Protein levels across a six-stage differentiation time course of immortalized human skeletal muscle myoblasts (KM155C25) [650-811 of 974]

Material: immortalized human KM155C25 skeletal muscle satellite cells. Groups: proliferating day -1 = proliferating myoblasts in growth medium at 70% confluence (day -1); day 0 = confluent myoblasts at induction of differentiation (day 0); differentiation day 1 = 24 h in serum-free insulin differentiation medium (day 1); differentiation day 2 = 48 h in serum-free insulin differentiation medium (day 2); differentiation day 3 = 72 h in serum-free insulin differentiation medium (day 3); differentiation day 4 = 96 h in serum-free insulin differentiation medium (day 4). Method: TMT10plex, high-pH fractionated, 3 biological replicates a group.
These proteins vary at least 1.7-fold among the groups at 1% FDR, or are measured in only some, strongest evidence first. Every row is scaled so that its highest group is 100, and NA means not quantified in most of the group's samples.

| gene name | name | proliferating day -1 | day 0 | differentiation day 1 | differentiation day 2 | differentiation day 3 | differentiation day 4 |
| --- | --- | --- | --- | --- | --- | --- | --- |
| ACYP2 | Acylphosphatase-2 | 52 | 56 | 63 | 62 | 76 | 100 |
| COL1A1 | Collagen alpha-1(I) chain | 58 | 62 | 51 | 81 | 100 | 95 |
| SH3PXD2A | SH3 and PX domain-containing protein 2A | 54 | 68 | 71 | 68 | 87 | 100 |
| CKAP2L | Cytoskeleton-associated protein 2-like | 100 | 69 | 42 | 33 | 30 | 36 |
| SARDH | Sarcosine dehydrogenase, mitochondrial | 52 | 61 | 73 | 81 | 96 | 100 |
| MECP2 | Methyl-CpG-binding protein 2 | 55 | 68 | 93 | 89 | 93 | 100 |
| SETD3 | Actin-histidine N-methyltransferase | 74 | 76 | 57 | 63 | 91 | 100 |
| GPC1 | Glypican-1 | 53 | 63 | 63 | 75 | 100 | 98 |
| CNRIP1 | CB1 cannabinoid receptor-interacting protein 1 | 100 | 76 | 77 | 74 | 57 | 52 |
| MAP1LC3B2 | Microtubule-associated protein 1 light chain 3 beta 2 | 91 | 85 | 56 | 76 | 91 | 100 |
| HMGB1 | High mobility group protein B1 | 89 | 78 | 100 | 97 | 64 | 54 |
| VIM | Vimentin | 100 | 67 | 87 | 80 | 59 | 52 |
| ARL6IP5 | PRA1 family protein 3 | 53 | 61 | 87 | 84 | 96 | 100 |
| SOD2 | Superoxide dismutase [Mn], mitochondrial | 55 | 59 | 97 | 100 | 89 | 85 |
| TSPAN9 | Tetraspanin-9 | 50 | 67 | 56 | 77 | 100 | 83 |
| MCM2 | DNA replication licensing factor MCM2 | 100 | 98 | 74 | 66 | 54 | 53 |
| DNAJC1 | DnaJ homolog subfamily C member 1 | 100 | 87 | 68 | 61 | 53 | 53 |
| CLK1 | Dual specificity protein kinase CLK1 | 60 | 52 | 100 | 52 | 49 | 53 |
| EPHA2 | Ephrin type-A receptor 2 | 100 | 83 | 82 | 75 | 57 | 53 |
| ASMTL | Probable bifunctional dTTP/UTP pyrophosphatase/methyltransferase protein | 54 | 66 | 73 | 71 | 88 | 100 |
| CAPRIN1 | Caprin-1 | 100 | 79 | 55 | 65 | 63 | 55 |
| FAM162A | Protein FAM162A | 54 | 64 | 79 | 78 | 90 | 100 |
| ALPK2 | Alpha-protein kinase 2 | 54 | 67 | 49 | 61 | 87 | 100 |
| MGLL | Monoglyceride lipase | 100 | 83 | 56 | 55 | 55 | 53 |
| SGCA | Alpha-sarcoglycan | 48 | 49 | 51 | 54 | 70 | 100 |
| NIPA2 | Magnesium transporter NIPA2 | 99 | 100 | 56 | 62 | 80 | 82 |
| NOTCH2 | Neurogenic locus notch homolog protein 2 | 100 | 94 | 67 | 60 | 56 | 53 |
| BNIP3 | BCL2/adenovirus E1B 19 kDa protein-interacting protein 3 | 90 | 100 | 51 | 64 | 56 | 53 |
| MYPN | Myopalladin | 53 | 61 | 66 | 68 | 96 | 100 |
| ALPL | Alkaline phosphatase, tissue-nonspecific isozyme | 100 | 95 | 94 | 86 | 64 | 54 |
| IRF9 | Interferon regulatory factor 9 | 50 | 61 | 67 | 64 | 80 | 100 |
| C1orf174 | UPF0688 protein C1orf174 | 66 | 64 | 100 | 71 | 60 | 52 |
| TOPBP1 | DNA topoisomerase 2-binding protein 1 | 100 | 98 | 64 | 54 | 52 | 53 |
| ZNF618 | Zinc finger protein 618 | 52 | 70 | 90 | 100 | 95 | 91 |
| ANKS1A | Ankyrin repeat and SAM domain-containing protein 1A | 53 | 53 | 59 | 62 | 81 | 100 |
| LGALS3BP | Galectin-3-binding protein | 53 | 66 | 80 | 82 | 78 | 100 |
| KANK1 | KN motif and ankyrin repeat domain-containing protein 1 | 64 | 68 | 54 | 69 | 100 | 87 |
| RPL27 | Large ribosomal subunit protein eL27 | 100 | 60 | 69 | 71 | 55 | 53 |
| PCK2 | Phosphoenolpyruvate carboxykinase [GTP], mitochondrial | 56 | 56 | 64 | 60 | 73 | 100 |
| MT-ND2 | NADH-ubiquinone oxidoreductase chain 2 | 51 | 80 | 82 | 86 | 98 | 100 |
| DNAJB6 | DnaJ homolog subfamily B member 6 | 56 | 55 | 80 | 63 | 90 | 100 |
| CSRP2 | Cysteine and glycine-rich protein 2 | 100 | 94 | 88 | 95 | 63 | 54 |
| GAA | Lysosomal alpha-glucosidase | 54 | 69 | 83 | 83 | 92 | 100 |
| RPL28 | Large ribosomal subunit protein eL28 | 100 | 60 | 69 | 74 | 62 | 53 |
| ALDH1L2 | Mitochondrial 10-formyltetrahydrofolate dehydrogenase | 56 | 60 | 60 | 56 | 73 | 100 |
| SYNPO | Synaptopodin | 54 | 64 | 87 | 95 | 100 | 98 |
| PCDH9 | Protocadherin-9 | 99 | 100 | 74 | 64 | 59 | 52 |
| PTPRS | Receptor-type tyrosine-protein phosphatase S | 51 | 66 | 89 | 81 | 100 | 94 |
| FMNL1 | Formin-like protein 1 | 53 | 60 | 69 | 78 | 96 | 100 |
| SEMA6B | Semaphorin-6B | 53 | 44 | 73 | 100 | 87 | 71 |
| THEM6 | Protein THEM6 | 53 | 55 | 64 | 67 | 85 | 100 |
| KIFC1 | Kinesin-like protein KIFC1 | 100 | 85 | 56 | 51 | 53 | 58 |
| H1-5 | Histone H1.5 | 89 | 59 | 100 | 95 | 58 | 54 |
| PCYT2 | Ethanolamine-phosphate cytidylyltransferase | 56 | 59 | 57 | 57 | 78 | 100 |
| HSD17B12 | Very-long-chain 3-oxoacyl-CoA reductase | 56 | 62 | 62 | 60 | 79 | 100 |
| DBT | Lipoamide acyltransferase component of branched-chain alpha-keto acid dehydrogenase complex, mitochondrial | 55 | 63 | 80 | 82 | 90 | 100 |
| THSD1 | Thrombospondin type-1 domain-containing protein 1 | 49 | 61 | 73 | 77 | 91 | 100 |
| MAD2L1 | Mitotic spindle assembly checkpoint protein MAD2A | 96 | 100 | 63 | 60 | 52 | 52 |
| COL18A1 | Collagen alpha-1(XVIII) chain | 54 | 61 | 57 | 64 | 89 | 100 |
| NUDT9 | ADP-ribose pyrophosphatase, mitochondrial | 55 | 61 | 67 | 61 | 83 | 100 |
| ANXA2 | Annexin A2 | 100 | 80 | 84 | 77 | 59 | 52 |
| ERBB2 | Receptor tyrosine-protein kinase erbB-2 | 52 | 62 | 72 | 77 | 100 | 94 |
| SDHAF2 | Succinate dehydrogenase assembly factor 2, mitochondrial | 79 | 77 | 55 | 75 | 100 | 100 |
| CPEB4 | Cytoplasmic polyadenylation element-binding protein 4 | 67 | 58 | 54 | 64 | 92 | 100 |
| EPB41L1 | Band 4.1-like protein 1 | 53 | 65 | 78 | 71 | 76 | 100 |
| ANXA5 | Annexin A5 | 100 | 67 | 93 | 95 | 67 | 54 |
| SIRPA | Tyrosine-protein phosphatase non-receptor type substrate 1 | 100 | 93 | 74 | 67 | 53 | 53 |
| FSTL1 | Follistatin-related protein 1 | 83 | 100 | 71 | 70 | 54 | 54 |
| CAP1 | Adenylyl cyclase-associated protein 1 | 100 | 88 | 78 | 75 | 59 | 54 |
| SNX21 | Sorting nexin-21 | 56 | 68 | 96 | 94 | 100 | 98 |
| JPT1 | Jupiter microtubule associated homolog 1 | 63 | 68 | 56 | 63 | 91 | 100 |
| SGCB | Beta-sarcoglycan | 52 | 58 | 68 | 64 | 86 | 100 |
| AIG1 | Androgen-induced gene 1 protein | 44 | 53 | 59 | 65 | 96 | 100 |
| HAT1 | Histone acetyltransferase type B catalytic subunit | 100 | 96 | 78 | 70 | 58 | 54 |
| CD44 | CD44 antigen | 100 | 88 | 84 | 75 | 57 | 53 |
| CYP27A1 | Sterol 26-hydroxylase, mitochondrial | 55 | 72 | 100 | 99 | 100 | 91 |
| PC | Pyruvate carboxylase, mitochondrial | 55 | 63 | 87 | 86 | 92 | 100 |
| CAVIN2 | Caveolae-associated protein 2 | 100 | 89 | 86 | 81 | 63 | 55 |
| VEZT | Vezatin | 52 | 58 | 58 | 61 | 85 | 100 |
| RFC4 | Replication factor C subunit 4 | 100 | 90 | 75 | 71 | 58 | 54 |
| TMED1 | Transmembrane emp24 domain-containing protein 1 | 55 | 73 | 73 | 68 | 82 | 100 |
| SAR1A | Small COPII coat GTPase SAR1A | 100 | 55 | 61 | 65 | 58 | 52 |
| NUDT14 | Uridine diphosphate glucose pyrophosphatase NUDT14 | 50 | 64 | 71 | 86 | 100 | 97 |
| VARS2 | Valine--tRNA ligase, mitochondrial | 55 | 54 | 54 | 62 | 79 | 100 |
| CPEB2 | Cytoplasmic polyadenylation element-binding protein 2 | 53 | 52 | 50 | 52 | 81 | 100 |
| UBE2I | SUMO-conjugating enzyme UBC9 | 100 | 68 | 92 | 86 | 63 | 54 |
| PODXL | Podocalyxin | 100 | 84 | 59 | 57 | 63 | 63 |
| PTGFRN | Prostaglandin F2 receptor negative regulator | 54 | 77 | 86 | 97 | 100 | 97 |
| DUT | Deoxyuridine 5'-triphosphate nucleotidohydrolase, mitochondrial | 100 | 94 | 60 | 59 | 53 | 55 |
| POLD3 | DNA polymerase delta subunit 3 | 100 | 97 | 73 | 72 | 54 | 53 |
| PLPP1 | Phospholipid phosphatase 1 | 53 | 63 | 88 | 86 | 100 | 100 |
| AKAP1 | A-kinase anchor protein 1, mitochondrial | 53 | 67 | 57 | 68 | 88 | 100 |
| ADK | Adenosine kinase | 55 | 58 | 60 | 65 | 90 | 100 |
| TGFBR2 | TGF-beta receptor type-2 | 100 | 99 | 56 | 58 | 62 | 67 |
| GATD3B | Glutamine amidotransferase-like class 1 domain-containing protein 3B, mitochondrial (Keio novel protein-I) (KNP-I) (Protein GT335) (Protein HES1) | 56 | 63 | 80 | 81 | 92 | 100 |
| MME | Neprilysin | 79 | 100 | 96 | 90 | 64 | 55 |
| SH3BP4 | SH3 domain-binding protein 4 | 95 | 100 | 64 | 55 | 54 | 58 |
| HSPA8 | Heat shock cognate 71 kDa protein | 100 | 59 | 69 | 83 | 64 | 54 |
| FYCO1 | FYVE and coiled-coil domain-containing protein 1 | 55 | 61 | 56 | 72 | 91 | 100 |
| SAAL1 | Protein SAAL1 | 100 | 92 | 76 | 72 | 60 | 55 |
| TMED3 | Transmembrane emp24 domain-containing protein 3 | 59 | 62 | 57 | 56 | 78 | 100 |
| FHL1 | Four and a half LIM domains protein 1 | 54 | 54 | 64 | 61 | 82 | 100 |
| CANX | Calnexin | 57 | 70 | 68 | 66 | 87 | 100 |
| TXLNA | Alpha-taxilin | 100 | 86 | 62 | 62 | 58 | 56 |
| NAP1L1 | Nucleosome assembly protein 1-like 1 | 100 | 76 | 74 | 73 | 57 | 54 |
| NIBAN2 | Protein Niban 2 | 100 | 86 | 85 | 79 | 60 | 55 |
| MCMBP | Mini-chromosome maintenance complex-binding protein | 100 | 82 | 71 | 71 | 59 | 56 |
| MKLN1 | Muskelin | 100 | 87 | 55 | 71 | 73 | 68 |
| TBC1D17 | TBC1 domain family member 17 | 55 | 62 | 71 | 69 | 88 | 100 |
| ACTB | Actin, cytoplasmic 1 | 100 | 67 | 70 | 70 | 58 | 53 |
| ARL6IP1 | ADP-ribosylation factor-like protein 6-interacting protein 1 | 100 | 87 | 85 | 81 | 61 | 52 |
| KIF14 | Kinesin-like protein KIF14 | 100 | 89 | 74 | 65 | 58 | 54 |
| NCAPG2 | Condensin-2 complex subunit G2 | 100 | 88 | 61 | 56 | 57 | 57 |
| TTK | Dual specificity protein kinase TTK | 100 | 89 | 64 | 47 | 41 | 44 |
| KNTC1 | Kinetochore-associated protein 1 | 95 | 100 | 81 | 75 | 57 | 53 |
| RHOA | Transforming protein RhoA | 100 | 64 | 75 | 76 | 57 | 53 |
| CFL2 | Cofilin-2 | 56 | 63 | 81 | 79 | 95 | 100 |
| FDFT1 | Squalene synthase | 55 | 62 | 56 | 53 | 81 | 100 |
| CCDC186 | Coiled-coil domain-containing protein 186 | 56 | 64 | 59 | 64 | 99 | 100 |
| ACSL1 | Long-chain-fatty-acid--CoA ligase 1 | 57 | 69 | 80 | 74 | 86 | 100 |
| CDC42EP3 | Cdc42 effector protein 3 | 100 | 95 | 68 | 66 | 60 | 56 |
| HMGB3 | High mobility group protein B3 | 87 | 84 | 100 | 86 | 66 | 56 |
| TBCA | Tubulin-specific chaperone A | 100 | 66 | 82 | 84 | 64 | 54 |
| NPEPL1 | Probable aminopeptidase NPEPL1 | 55 | 66 | 78 | 85 | 90 | 100 |
| S100A10 | Protein S100-A10 | 55 | 100 | 74 | 69 | 84 | 92 |
| NEXN | Nexilin | 57 | 62 | 73 | 66 | 82 | 100 |
| CLCN5 | H(+)/Cl(-) exchange transporter 5 | 52 | 59 | 68 | 76 | 100 | 94 |
| TTYH3 | Protein tweety homolog 3 | 76 | 100 | 63 | 56 | 57 | 61 |
| CUL7 | Cullin-7 | 59 | 64 | 57 | 64 | 88 | 100 |
| RPL17 | Large ribosomal subunit protein uL22 | 100 | 56 | 68 | 72 | 57 | 46 |
| ABI1 | Abl interactor 1 | 100 | 65 | 84 | 81 | 63 | 53 |
| DNAJC15 | DnaJ homolog subfamily C member 15 | 100 | 75 | 54 | 68 | 70 | 72 |
| FKBP5 | Peptidyl-prolyl cis-trans isomerase FKBP5 | 96 | 100 | 91 | 83 | 63 | 56 |
| MXRA7 | Matrix-remodeling-associated protein 7 | 57 | 90 | 76 | 71 | 89 | 100 |
| MT-ND5 | NADH-ubiquinone oxidoreductase chain 5 | 55 | 70 | 73 | 72 | 86 | 100 |
| NGFR | Tumor necrosis factor receptor superfamily member 16 | 100 | 86 | 82 | 71 | 59 | 56 |
| ZFHX4 | Zinc finger homeobox protein 4 | 100 | 90 | 92 | 84 | 56 | 51 |
| CFAP97 | Cilia- and flagella-associated protein 97 | 100 | 70 | 59 | 72 | 58 | 48 |
| CASZ1 | Zinc finger protein castor homolog 1 | 44 | 45 | 43 | 60 | 100 | 98 |
| RGS10 | Regulator of G-protein signaling 10 | 100 | 84 | 79 | 70 | 61 | 51 |
| CDH13 | Cadherin-13 | 57 | 71 | 85 | 84 | 92 | 100 |
| RPL37A | Large ribosomal subunit protein eL43 | 100 | 57 | 67 | 73 | 52 | 49 |
| PHPT1 | 14 kDa phosphohistidine phosphatase | 56 | 66 | 75 | 79 | 86 | 100 |
| BLM | RecQ-like DNA helicase BLM | 100 | 87 | 65 | 61 | 54 | 52 |
| BCAR3 | Breast cancer anti-estrogen resistance protein 3 | 100 | 94 | 78 | 100 | 72 | 57 |
| EYA4 | Protein phosphatase EYA4 | 51 | 49 | 85 | 100 | 78 | 67 |
| CDK2 | Cyclin-dependent kinase 2 | 100 | 84 | 69 | 61 | 55 | 56 |
| NAA40 | N-alpha-acetyltransferase 40 | 100 | 90 | 73 | 76 | 62 | 57 |
| DNAJB1 | DnaJ homolog subfamily B member 1 | 100 | 86 | 76 | 71 | 59 | 56 |
| AIFM1 | Apoptosis-inducing factor 1, mitochondrial | 58 | 63 | 85 | 80 | 91 | 100 |
| PYROXD1 | Pyridine nucleotide-disulfide oxidoreductase domain-containing protein 1 | 91 | 75 | 57 | 78 | 95 | 100 |
| RUNX2 | Runt-related transcription factor 2 | 100 | 92 | 87 | 74 | 59 | 55 |
| REEP6 | Receptor expression-enhancing protein 6 | 48 | 60 | 78 | 96 | 100 | 99 |
| ULK3 | Serine/threonine-protein kinase ULK3 | 57 | 57 | 57 | 63 | 87 | 100 |
| ELL | RNA polymerase II elongation factor ELL | 56 | 87 | 60 | 63 | 95 | 100 |
| AASS | Alpha-aminoadipic semialdehyde synthase, mitochondrial | 57 | 60 | 87 | 87 | 94 | 100 |
| UBE2E3 | Ubiquitin-conjugating enzyme E2 E3 | 100 | 84 | 91 | 94 | 67 | 57 |
| GALNS | N-acetylgalactosamine-6-sulfatase | 57 | 68 | 91 | 83 | 91 | 100 |
| ASF1A | Histone chaperone ASF1A | 100 | 97 | 74 | 70 | 60 | 57 |
| ADAM19 | Disintegrin and metalloproteinase domain-containing protein 19 | 100 | 99 | 55 | 78 | 61 | 61 |
| LONP2 | Lon protease homolog 2, peroxisomal | 83 | 76 | 54 | 70 | 86 | 100 |
| FHOD3 | FH1/FH2 domain-containing protein 3 | 51 | 62 | 47 | 49 | 81 | 100 |